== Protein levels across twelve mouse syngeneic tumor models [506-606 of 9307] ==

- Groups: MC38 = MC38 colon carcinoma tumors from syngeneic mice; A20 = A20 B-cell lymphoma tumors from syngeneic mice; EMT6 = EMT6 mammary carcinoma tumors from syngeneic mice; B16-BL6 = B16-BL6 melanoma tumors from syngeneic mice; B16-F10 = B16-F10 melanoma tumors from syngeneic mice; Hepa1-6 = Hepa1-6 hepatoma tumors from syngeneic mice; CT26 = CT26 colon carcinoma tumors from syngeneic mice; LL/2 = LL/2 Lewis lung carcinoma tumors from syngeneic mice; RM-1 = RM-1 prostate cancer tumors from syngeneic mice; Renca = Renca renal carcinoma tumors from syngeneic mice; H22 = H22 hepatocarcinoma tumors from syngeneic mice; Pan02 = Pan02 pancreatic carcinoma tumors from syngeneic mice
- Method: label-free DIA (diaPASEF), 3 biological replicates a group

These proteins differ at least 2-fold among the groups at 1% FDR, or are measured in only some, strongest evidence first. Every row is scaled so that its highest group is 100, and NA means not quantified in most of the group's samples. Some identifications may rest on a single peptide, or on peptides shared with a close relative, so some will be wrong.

symbol	accession	MC38	A20	EMT6	B16-BL6	B16-F10	Hepa1-6	CT26	LL/2	RM-1	Renca	H22	Pan02
Tyrp1	P07147	NA	NA	NA	52	100	<1	<1	NA	NA	NA	<1	NA
Psen2	Q61144	14	23	13	91	100	10	11	16	6	14	10	11
Clic4	Q9QYB1	35	38	40	12	7	39	24	16	44	100	62	31
Nck2	O55033	24	7	29	28	26	100	31	34	78	6	11	87
Pbxip1	Q3TVI8	5	44	99	100	93	26	18	12	35	59	49	66
Tmod1	P49813	5	6	6	100	78	4	5	4	4	4	5	7
Tnc	Q80YX1	6	3	36	6	6	30	4	3	23	10	69	100
Cd74	P04441	22	100	5	1	2	20	5	22	4	13	10	25
Selenon	D3Z2R5	75	6	44	79	76	42	49	76	100	31	26	99
Aldh1a1	P24549	3	3	9	10	11	100	4	4	2	6	4	3
Fam114a1	Q9D281	56	5	51	98	37	64	46	14	37	34	38	100
Cat	P24270	30	30	100	30	52	20	15	25	19	93	6	26
H2-D1	P01900	45	68	100	4	8	14	99	36	38	68	21	23
Rtkn	Q8C6B2	21	4	33	100	44	57	17	25	30	23	32	25
Asrgl1	Q8C0M9	4	61	16	26	12	100	4	11	9	8	9	12
Cdkn1a	P39689	27	3	21	79	34	22	100	7	70	40	20	13
Anln	Q8K298	40	5	18	21	18	13	60	34	20	18	100	14
Tpsb2	P21845	10	2	15	NA	2	66	35	3	3	2	54	100
Tnfrsf22	Q9ER62	18	11	43	13	17	2	100	18	52	63	14	27
Tpcn1	Q9EQJ0	15	6	35	49	52	36	43	100	58	47	31	26
Hspb8	Q9JK92	68	3	84	18	5	100	56	59	94	90	55	24
Aldh5a1	Q8BWF0	17	31	100	62	64	91	4	54	25	6	7	35
Rai14	Q9EP71	33	9	100	63	56	64	85	25	66	66	99	92
Marcks	P26645	15	5	8	100	53	8	12	9	19	11	8	43
Cybb	Q61093	62	100	92	4	7	28	43	55	18	46	77	64
Actn1	Q7TPR4	51	8	61	15	13	40	35	49	44	29	45	100
Slc25a4	P48962	39	25	35	100	94	4	44	32	27	23	26	25
Clca3a1	Q9QX15	2	2	4	3	4	3	100	2	2	3	3	20
Cavin1	O54724	44	8	47	8	10	18	100	45	23	26	16	36
Fam107b	Q3TGF2	20	100	48	3	4	75	28	13	36	40	98	37
Cd40	P27512	27	100	14	4	5	27	13	37	65	55	19	23
Cmbl	Q8R1G2	21	4	34	59	26	92	6	34	16	100	99	57
Hdhd5	Q91WM2	62	87	11	100	70	6	26	18	19	23	8	25
Ncf4	P97369	42	60	100	6	6	38	44	51	22	78	94	79
Snx7	Q9CY18	48	6	66	30	18	56	62	40	41	100	44	60
Mvp	Q9EQK5	53	16	77	14	8	62	44	40	63	68	100	48
Lcn2	P11672	4	3	100	2	2	10	19	10	10	36	81	34
Sdr39u1	Q5M8N4	2	100	10	2	2	4	64	85	11	42	4	49
Plekha2	Q9ERS5	22	100	94	5	16	46	26	41	50	48	65	46
Chst14	Q80V53	34	6	54	50	45	22	37	86	100	23	31	39
Pradc1	Q9D9N8	15	10	5	100	61	2	26	9	5	22	5	5
Marcksl1	P28667	24	45	92	76	100	2	34	43	55	37	44	48
Cxcr4	P70658	6	100	9	4	7	5	8	8	3	5	4	14
Aldh7a1	Q9DBF1	26	8	29	13	8	70	14	18	10	10	100	29
Uap1l1	Q3TW96	29	7	21	53	27	25	20	16	11	100	13	18
Epx	P49290	10	7	5	<1	3	100	2	3	2	2	25	10
H2-DMa	P28078	30	100	7	2	2	24	6	25	5	35	15	31
Hp	Q61646	4	7	58	<1	1	3	16	3	100	10	92	27
Golm2	Q6P2L7	45	29	6	61	100	15	15	17	19	3	3	4
Pcbp4	P57724	41	7	17	100	81	49	29	63	62	8	15	22
Sh3kbp1	Q8R550	100	39	66	17	13	78	83	49	98	8	22	54
Ncf2	O70145	58	57	100	9	7	57	50	62	27	69	94	86
Parva	Q9EPC1	68	7	100	19	15	85	37	37	49	63	38	93
Ltbp4	Q8K4G1	30	18	47	13	12	28	68	38	37	6	8	100
Colec12	Q8K4Q8	6	10	100	3	4	4	12	3	16	19	20	17
Acad11	Q80XL6	38	15	13	61	100	9	10	53	14	27	10	17
Rac2	Q05144	37	100	74	4	4	23	30	36	16	32	47	48
Aebp1	Q640N1	23	4	97	100	68	41	6	20	82	13	86	70
Cavin3	Q91VJ2	49	6	39	7	9	19	100	67	39	57	21	37
Cryab	P23927	6	<1	10	<1	<1	7	<1	<1	<1	100	9	35
Irf2bpl	Q8K3X4	34	7	60	37	34	38	26	53	37	34	50	100
Dstn	Q9R0P5	15	13	47	10	7	100	20	16	35	12	22	36
Oasl1	Q8VI94	27	6	49	5	5	78	51	18	100	53	17	24
Coro1a	O89053	28	100	43	4	4	28	20	26	15	23	39	52
Adhfe1	Q8R0N6	3	10	5	68	100	4	3	26	14	21	5	6
Dock1	Q8BUR4	46	9	42	49	44	100	75	43	70	48	18	67
Nfib	P97863	43	5	81	27	25	63	73	7	39	67	30	100
Ephb4	P54761	30	7	46	50	43	91	53	17	28	36	100	36
Ccn2	P29268	3	4	28	16	11	100	7	4	6	7	19	16
Ptprg	Q05909	35	7	46	24	32	44	10	6	89	100	9	78
Mtap	Q9CQ65	100	8	34	31	29	46	57	41	32	12	8	22
Tmed1	Q3V009	20	10	45	70	100	5	37	39	49	22	23	53
Tsku	Q8CBR6	57	4	53	36	52	34	40	50	35	100	38	64
Cib1	Q9Z0F4	9	45	9	57	100	31	7	8	14	7	9	10
Prkd2	Q8BZ03	31	100	46	8	17	43	28	20	45	21	18	45
Serpina1d	Q00897	25	3	15	79	36	100	6	17	32	6	14	90
Nudt4	Q8R2U6	21	8	95	18	8	52	35	66	24	21	37	100
Igsf8	Q8R366	10	7	11	53	100	11	13	20	9	29	24	14
H1-5	P43276	54	40	81	5	4	59	68	44	72	17	100	90
Plscr1	Q9JJ00	41	6	95	73	100	79	43	98	82	57	73	60
Bcam	Q9R069	3	6	5	8	4	100	4	10	3	5	8	13
Flna	Q8BTM8	54	10	100	17	19	57	42	34	40	35	31	80
Gab1	Q9QYY0	5	4	6	9	7	23	3	10	5	14	100	7
Emb	P21995	22	36	17	58	64	5	7	100	34	76	18	8
Rftn1	Q6A0D4	17	100	18	4	6	16	12	11	5	10	17	28
Emp1	P47801	89	1	80	5	9	24	100	24	16	5	42	35
Slc25a40	Q8BGP6	14	12	18	49	32	13	100	22	6	26	12	10
Tsc22d1	P62500	15	6	52	18	16	100	47	16	37	76	57	63
Plekhf1	Q3TB82	46	6	61	20	12	87	53	29	87	66	36	100
Trp53i11	Q4QQM4	11	6	68	6	8	15	13	26	14	5	4	100
Gzma	P11032	10	39	12	2	2	6	100	18	11	5	25	2
Mfsd5	Q921Y4	16	10	16	86	100	10	30	15	15	26	8	25
Scrn1	Q9CZC8	27	3	17	100	45	5	20	6	2	21	23	2
Acsl3	Q9CZW4	34	22	34	65	100	30	19	29	11	8	19	14
Hip1r	Q9JKY5	13	55	12	27	11	100	18	11	8	28	14	14
Pbx1	P41778	9	13	16	15	5	15	17	10	23	13	4	100
Cask	O70589	61	7	39	46	33	67	30	36	80	72	36	100
Serpinf1	P97298	34	5	77	16	10	40	17	29	31	21	87	100
F3	P20352	9	4	57	100	72	10	8	25	17	4	6	18
Iqgap2	Q3UQ44	24	6	13	39	21	100	8	22	43	8	17	31
Hk1	P17710	32	6	60	97	51	64	47	34	46	100	79	33